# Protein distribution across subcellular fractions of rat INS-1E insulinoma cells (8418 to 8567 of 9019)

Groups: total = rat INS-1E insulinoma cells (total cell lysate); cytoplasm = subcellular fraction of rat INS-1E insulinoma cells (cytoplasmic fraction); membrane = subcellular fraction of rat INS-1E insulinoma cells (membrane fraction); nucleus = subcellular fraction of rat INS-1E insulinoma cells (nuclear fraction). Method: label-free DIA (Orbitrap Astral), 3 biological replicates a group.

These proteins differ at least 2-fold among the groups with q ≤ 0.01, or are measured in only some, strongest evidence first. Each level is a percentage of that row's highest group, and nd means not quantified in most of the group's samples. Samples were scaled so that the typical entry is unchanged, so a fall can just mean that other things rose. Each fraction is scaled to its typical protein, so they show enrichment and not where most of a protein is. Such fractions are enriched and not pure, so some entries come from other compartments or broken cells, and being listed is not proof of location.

Small ribosomal subunit protein eS24 (Rps24): total = 56, cytoplasm = 41, membrane = 71, nucleus = 100; Choline transporter-like protein 4 (Slc44a4): total = 81, cytoplasm = nd, membrane = 100, nucleus = 33; Zinc finger protein 658 (Zfp658): total = 28, cytoplasm = nd, membrane = nd, nucleus = 100; Ras-related protein Rab-21 (Rab21): total = 60, cytoplasm = 67, membrane = 100, nucleus = 44; CUGBP, Elav-like family member 5 (Celf5): total = 56, cytoplasm = 46, membrane = 81, nucleus = 100; Peptidyl-prolyl cis-trans isomerase F, mitochondrial (Ppif): total = 86, cytoplasm = nd, membrane = 100, nucleus = 38; C-reactive protein (Crp): total = 33, cytoplasm = nd, membrane = nd, nucleus = 100; Histo-blood group ABO system transferase 2 (Abo2): total = 29, cytoplasm = nd, membrane = 64, nucleus = 100; KLF transcription factor 16 (Klf16): total = 52, cytoplasm = 71, membrane = 100, nucleus = 34; Zinc finger protein 712 (Zfp712): total = 32, cytoplasm = nd, membrane = nd, nucleus = 100; Nephrocystin-3 (Nphp3): total = 38, cytoplasm = 100, membrane = nd, nucleus = nd; Carotenoid-cleaving dioxygenase, mitochondrial (Bco2): total = 67, cytoplasm = 59, membrane = 100, nucleus = 37; RCR-type E3 ubiquitin transferase (Mycbp2): total = 54, cytoplasm = 94, membrane = 46, nucleus = 100; Dual specificity protein phosphatase 12 (Dusp12): total = 72, cytoplasm = 100, membrane = 55, nucleus = 43; Malic enzyme (Me3): total = 81, cytoplasm = nd, membrane = 100, nucleus = 36; Transcription factor Jun (Jun): total = 33, cytoplasm = nd, membrane = 77, nucleus = 100; BMP/retinoic acid-inducible neural-specific protein 2 (Brinp2): total = 44, cytoplasm = nd, membrane = 41, nucleus = 100; F-box protein 44 (Fbxo44): total = 39, cytoplasm = 100, membrane = nd, nucleus = nd; H6 family homeobox 1 (Hmx1): total = 56, cytoplasm = 36, membrane = 100, nucleus = 97; Basic helix-loop-helix family, member e40 (Bhlhe40): total = 38, cytoplasm = nd, membrane = 44, nucleus = 100.
tRNA (uracil-O(2)-)-methyltransferase (Trmt44): total = 38, cytoplasm = 100, membrane = nd, nucleus = nd; SEC61 translocon subunit alpha 2 (Sec61a2): total = 45, cytoplasm = nd, membrane = 100, nucleus = 59; alpha-1,2-Mannosidase (Man1a1): total = 59, cytoplasm = nd, membrane = 100, nucleus = 35; Semaphorin 3E (Sema3e): total = 29, cytoplasm = nd, membrane = 47, nucleus = 100; UPF0669 protein C6orf120 homolog (Q6AY64): total = 34, cytoplasm = nd, membrane = 91, nucleus = 100; EEF1A lysine methyltransferase 4 (Eef1akmt4): total = 38, cytoplasm = 100, membrane = nd, nucleus = nd; Differentially expressed in FDCP 8 homolog (Def8): total = 67, cytoplasm = 100, membrane = 41, nucleus = 67; Tyrosine-protein kinase (Abl2): total = 96, cytoplasm = 100, membrane = 43, nucleus = 43; Insulin-induced gene 1 protein (Insig1): total = 36, cytoplasm = nd, membrane = 100, nucleus = nd; Protein FAM216A (Fam216a): total = 41, cytoplasm = 100, membrane = nd, nucleus = 70; TSC22 domain family, member 2 (Tsc22d2): total = 41, cytoplasm = 100, membrane = nd, nucleus = nd; FKBP prolyl isomerase 2 like 1 (Fkbp2l1): total = 29, cytoplasm = nd, membrane = nd, nucleus = 100; Establishment of sister chromatid cohesion N-acetyltransferase 1 (Esco1): total = 42, cytoplasm = nd, membrane = 100, nucleus = 59; Rho-related BTB domain-containing protein 3 (Rhobtb3): total = 41, cytoplasm = nd, membrane = 86, nucleus = 100; Megakaryocyte-associated tyrosine-protein kinase (Matk): total = 38, cytoplasm = 100, membrane = nd, nucleus = nd; Protocadherin beta 2 (Pcdhb2): total = 46, cytoplasm = nd, membrane = 100, nucleus = 98; MRN complex interacting protein (Mrnip): total = 73, cytoplasm = 100, membrane = 27, nucleus = nd; LSM family member 14B (Lsm14b): total = 56, cytoplasm = 51, membrane = 100, nucleus = 40; Similar to human chromosome 1 open reading frame 50 (C5h1orf50): total = 34, cytoplasm = 100, membrane = nd, nucleus = nd; Ribonuclease P/MRP subunit p14 (Rpp14): total = 33, cytoplasm = nd, membrane = 100, nucleus = 43.
JAZF zinc finger 1 (Jazf1): total = 41, cytoplasm = nd, membrane = 100, nucleus = 65; Family with sequence similarity 118, member A (Fam118a): total = 43, cytoplasm = 100, membrane = nd, nucleus = nd; 4-hydroxybenzoate polyprenyltransferase, mitochondrial (Coq2): total = 37, cytoplasm = nd, membrane = 100, nucleus = 54; Cadherin-22 (Cdh22): total = nd, cytoplasm = nd, membrane = 43, nucleus = 100; LIM domain-containing protein 1 (Limd1): total = 40, cytoplasm = 100, membrane = nd, nucleus = nd; Small ribosomal subunit protein eS19 (Rps19): total = 60, cytoplasm = 45, membrane = 81, nucleus = 100; Protein-tyrosine sulfotransferase 1 (Tpst1): total = 46, cytoplasm = nd, membrane = 100, nucleus = 52; JmjC domain-containing protein 8 (Jmjd8): total = 79, cytoplasm = nd, membrane = 100, nucleus = 39; Sodium/myo-inositol cotransporter (Slc5a3): total = 41, cytoplasm = nd, membrane = 79, nucleus = 100; ADAM metallopeptidase with thrombospondin type 1 motif, 17 (Adamts17): total = 46, cytoplasm = nd, membrane = 87, nucleus = 100; Alpha-(1,6)-fucosyltransferase (Fut8): total = 42, cytoplasm = nd, membrane = 100, nucleus = 65; Zinc finger CCCH type containing 8 (Zc3h8): total = 34, cytoplasm = 38, membrane = 67, nucleus = 100; Transient receptor potential cation channel subfamily V member 1 (Trpv1): total = 45, cytoplasm = nd, membrane = 100, nucleus = 45; Cartilage intermediate layer protein 2 (Cilp2): total = 39, cytoplasm = nd, membrane = 30, nucleus = 100; F-box and leucine-rich repeat protein 19 (Fbxl19): total = 70, cytoplasm = 58, membrane = 100, nucleus = 41; Voltage-gated inwardly rectifying potassium channel KCNH6 (Kcnh6): total = 45, cytoplasm = nd, membrane = 100, nucleus = 59; Potassium-transporting ATPase alpha chain 1 (Atp4a): total = 74, cytoplasm = nd, membrane = 31, nucleus = 100; KRAB-A domain containing 1 (Krba1): total = 36, cytoplasm = 63, membrane = 79, nucleus = 100; Aryl hydrocarbon receptor (Ahr): total = 28, cytoplasm = nd, membrane = nd, nucleus = 100; Tetraspanin-5 (Tspan5): total = 27, cytoplasm = nd, membrane = 100, nucleus = 51.
SH2 domain containing 3C (Sh2d3c): total = 50, cytoplasm = nd, membrane = 100, nucleus = 38; Kelch-like protein 2 (Klhl2): total = 52, cytoplasm = 100, membrane = 44, nucleus = 59; Protein dpy-30 homolog (Dpy30): total = 39, cytoplasm = 79, membrane = 100, nucleus = 82; Synapse defective Rho GTPase homolog 2 (Syde2): total = 45, cytoplasm = 57, membrane = 41, nucleus = 100; RNA polymerase II subunit J (Polr2j): total = 42, cytoplasm = 89, membrane = 85, nucleus = 100; KLF transcription factor 13 (Klf13): total = 63, cytoplasm = 35, membrane = 100, nucleus = 39; Cyclic AMP-dependent transcription factor ATF-3 (Atf3): total = 30, cytoplasm = nd, membrane = nd, nucleus = 100; ERCC excision repair 5, endonuclease (Ercc5): total = 89, cytoplasm = 100, membrane = 79, nucleus = 44; GPN-loop GTPase 2 (Gpn2): total = 42, cytoplasm = 100, membrane = nd, nucleus = nd; cAMP-dependent protein kinase type II-alpha regulatory subunit (Prkar2a): total = 48, cytoplasm = 52, membrane = 50, nucleus = 100; UBX domain-containing protein 2B (Ubxn2b): total = 46, cytoplasm = 100, membrane = nd, nucleus = nd; Cyclin-dependent kinase 8 (Cdk8): total = 52, cytoplasm = 38, membrane = 100, nucleus = 64; Xylosyltransferase 2 (Xylt2): total = 45, cytoplasm = nd, membrane = 100, nucleus = 63; Arylamine N-acetyltransferase 2 (Nat2): total = 30, cytoplasm = 100, membrane = nd, nucleus = nd; Zinc finger protein 951 (Zfp951): total = 33, cytoplasm = nd, membrane = nd, nucleus = 100; Ataxin-7-like protein 3 (Atxn7l3): total = 59, cytoplasm = 38, membrane = 100, nucleus = 60; DnaJ homolog subfamily C member 24 (Dnajc24): total = 39, cytoplasm = 100, membrane = nd, nucleus = nd; Myb-like, SWIRM and MPN domain-containing protein 1 (Mysm1): total = 57, cytoplasm = 36, membrane = 100, nucleus = 62; Dehydrogenase/reductase SDR family member 11 (Dhrs11): total = 35, cytoplasm = 100, membrane = nd, nucleus = nd; NOP2/Sun RNA methyltransferase 3 (Nsun3): total = 29, cytoplasm = nd, membrane = 100, nucleus = 51.
Transforming growth factor beta-2 proprotein (Tgfb2): total = 38, cytoplasm = nd, membrane = 83, nucleus = 100; K Homology domain-containing protein (Ankhd1): total = 65, cytoplasm = 65, membrane = 100, nucleus = 47; [heparan sulfate]-glucosamine N-sulfotransferase (Ndst2): total = 40, cytoplasm = nd, membrane = 100, nucleus = 49; Adhesion G protein-coupled receptor G4 (Adgrg4): total = 52, cytoplasm = nd, membrane = 100, nucleus = 37; MIER family member 3 (Mier3): total = 54, cytoplasm = 47, membrane = 35, nucleus = 100; Thyroid hormone receptor alpha (Thra): total = 29, cytoplasm = nd, membrane = 40, nucleus = 100; FAT atypical cadherin 1 (Fat1): total = 45, cytoplasm = 37, membrane = 82, nucleus = 100; Centromere protein K (Cenpk): total = 49, cytoplasm = 100, membrane = 30, nucleus = 61; Methyltransferase HEMK2 (N6amt1): total = 41, cytoplasm = 100, membrane = nd, nucleus = nd; Kelch-like family member 5 (Klhl5): total = 42, cytoplasm = 82, membrane = 37, nucleus = 100; Aldehyde oxidase 1 (Aox1): total = 36, cytoplasm = 100, membrane = nd, nucleus = nd; Leucine rich repeat containing 8 VRAC subunit B (Lrrc8b): total = 46, cytoplasm = nd, membrane = 100, nucleus = 77; Cyanocobalamin reductase / alkylcobalamin dealkylase (Mmachc): total = 49, cytoplasm = 100, membrane = nd, nucleus = nd; Small integral membrane protein 20 (Smim20): total = 44, cytoplasm = nd, membrane = 100, nucleus = 41; Elastin (Eln): total = 31, cytoplasm = nd, membrane = 100, nucleus = nd; Zinc finger, HIT-type containing 1 (Znhit1): total = 39, cytoplasm = 61, membrane = 100, nucleus = 29; Family with sequence similarity 151, member B (Fam151b): total = 40, cytoplasm = 100, membrane = nd, nucleus = 45; ATP-dependent RNA helicase DDX1 (Ddx1): total = 52, cytoplasm = 47, membrane = 100, nucleus = 78; Low-density lipoprotein receptor-related protein (Lrp6): total = 46, cytoplasm = nd, membrane = 90, nucleus = 100; Adhesion G protein-coupled receptor B2 (Adgrb2): total = 46, cytoplasm = nd, membrane = 100, nucleus = 90.
Ribosomal biogenesis factor (Rbis): total = 57, cytoplasm = 100, membrane = 87, nucleus = 39; NAD-dependent protein lipoamidase sirtuin-4, mitochondrial (Sirt4): total = 35, cytoplasm = nd, membrane = 100, nucleus = 38; Zinc finger protein 407 (Zfp407): total = 46, cytoplasm = 46, membrane = 55, nucleus = 100; Chromosome transmission fidelity protein 8 homolog (Chtf8): total = 79, cytoplasm = 100, membrane = 30, nucleus = 47; Ataxin 1 like (Atxn1l): total = 83, cytoplasm = 100, membrane = 97, nucleus = 44; FAST kinase domains 1 (Fastkd1): total = 42, cytoplasm = nd, membrane = 95, nucleus = 100; Solute carrier family 25 member 32 (Slc25a32): total = 31, cytoplasm = nd, membrane = 100, nucleus = 41; E3 ubiquitin-protein ligase RNF168 (Rnf168): total = 55, cytoplasm = 41, membrane = 100, nucleus = 99; TEN1 subunit of CST complex (Ten1): total = 63, cytoplasm = 100, membrane = 64, nucleus = 36; Polypeptide N-acetylgalactosaminyltransferase (Galnt18): total = 45, cytoplasm = nd, membrane = 100, nucleus = 75; DDB1 and CUL4 associated factor 1 (Dcaf1): total = 61, cytoplasm = 39, membrane = 100, nucleus = 64; Purine rich element binding protein A (Pura): total = 47, cytoplasm = 56, membrane = 60, nucleus = 100; Centromere protein M (Cenpm): total = 44, cytoplasm = 100, membrane = 31, nucleus = 62; Protein PHTF1 (Phtf1): total = 42, cytoplasm = nd, membrane = 100, nucleus = 76; Mastermind-like transcriptional coactivator 3 (Maml3): total = 54, cytoplasm = 100, membrane = 37, nucleus = nd; Activating transcription factor 7 interacting protein (Atf7ip): total = 61, cytoplasm = 47, membrane = 100, nucleus = 59; Estradiol 17-beta-dehydrogenase 11 (Hsd17b11): total = 35, cytoplasm = nd, membrane = 100, nucleus = nd; DENN domain containing 2D (Dennd2d): total = 37, cytoplasm = 56, membrane = 52, nucleus = 100; AP complex subunit beta (Ap1b1): total = 60, cytoplasm = 93, membrane = 47, nucleus = 100; Inverted formin 2 (Inf2): total = 40, cytoplasm = nd, membrane = 100, nucleus = 39.
DiGeorge syndrome critical region gene 2 (Dgcr2): total = 52, cytoplasm = nd, membrane = 100, nucleus = 50; Primary cilium assembly protein FAM149B1 (Fam149b1): total = 29, cytoplasm = 100, membrane = nd, nucleus = nd; Casein kinase I isoform delta (Csnk1d): total = 45, cytoplasm = 52, membrane = 64, nucleus = 100; Calmodulin-regulated spectrin-associated protein 2 (Camsap2): total = 57, cytoplasm = 100, membrane = 69, nucleus = 48; E3 SUMO-protein ligase PIAS3 (Pias3): total = 60, cytoplasm = 40, membrane = 100, nucleus = 65; Tousled-like kinase 2 (Tlk2): total = 89, cytoplasm = 100, membrane = 71, nucleus = 44; TAF6-like RNA polymerase II p300/CBP-associated factor-associated factor 65 kDa subunit 6L (Taf6l): total = 83, cytoplasm = 64, membrane = 100, nucleus = 46; Solute carrier family 12, member 6 (Slc12a6): total = 40, cytoplasm = nd, membrane = 60, nucleus = 100; Autophagy-related protein 9A (Atg9a): total = 56, cytoplasm = 42, membrane = 100, nucleus = 56; E3 ubiquitin ligase Rnf157 (Rnf157): total = 35, cytoplasm = nd, membrane = 100, nucleus = nd; Mitochondria-localized glutamic acid-rich protein (Mgarp): total = 28, cytoplasm = nd, membrane = 100, nucleus = 63; Semaphorin-6B (Sema6b): total = 29, cytoplasm = nd, membrane = 100, nucleus = 66; Regulator of telomere elongation helicase 1 (Rtel1): total = 59, cytoplasm = 47, membrane = 100, nucleus = 68; Armadillo repeat containing, X-linked 4 (Armcx4): total = 45, cytoplasm = 60, membrane = 62, nucleus = 100; Lateral signaling target protein 2 homolog (Zfyve28): total = 43, cytoplasm = 100, membrane = nd, nucleus = nd; Ectonucleoside triphosphate diphosphohydrolase 4 (Entpd4): total = 49, cytoplasm = nd, membrane = 100, nucleus = 44; Similar to human chromosome 1 open reading frame 198 (C19h1orf198): total = 79, cytoplasm = 100, membrane = 44, nucleus = 72; Polyamine-transporting ATPase 13A3 (Atp13a3): total = 48, cytoplasm = nd, membrane = 100, nucleus = 54; F-box-like/WD repeat-containing protein TBL1XR1 (Tbl1xr1): total = 68, cytoplasm = 41, membrane = 100, nucleus = 81; RNA helicase (Mov10): total = 50, cytoplasm = 52, membrane = 36, nucleus = 100.
RecQ-mediated genome instability protein 1 (Rmi1): total = 42, cytoplasm = 47, membrane = 53, nucleus = 100; B double prime 1, subunit of RNA polymerase III transcription initiation factor IIIB (Bdp1): total = 42, cytoplasm = nd, membrane = 100, nucleus = 79; TBC1 domain family member 2A (Tbc1d2): total = 43, cytoplasm = 100, membrane = nd, nucleus = nd; Pro-neuropeptide Y (Npy): total = 39, cytoplasm = nd, membrane = 100, nucleus = 29; Transmembrane protein 222 (Tmem222): total = 76, cytoplasm = nd, membrane = 100, nucleus = 44; CCAAT/enhancer-binding protein beta (Cebpb): total = 46, cytoplasm = nd, membrane = 100, nucleus = 87; Mannosyltransferase (Pigb): total = 43, cytoplasm = nd, membrane = 100, nucleus = 43; Four and a half LIM domains protein 3 (Fhl3): total = 66, cytoplasm = 50, membrane = nd, nucleus = 100; Histone deacetylase 3 (Hdac3): total = 69, cytoplasm = 41, membrane = 100, nucleus = 88; Ubiquitin-related modifier 1 (Urm1): total = 49, cytoplasm = 100, membrane = nd, nucleus = nd.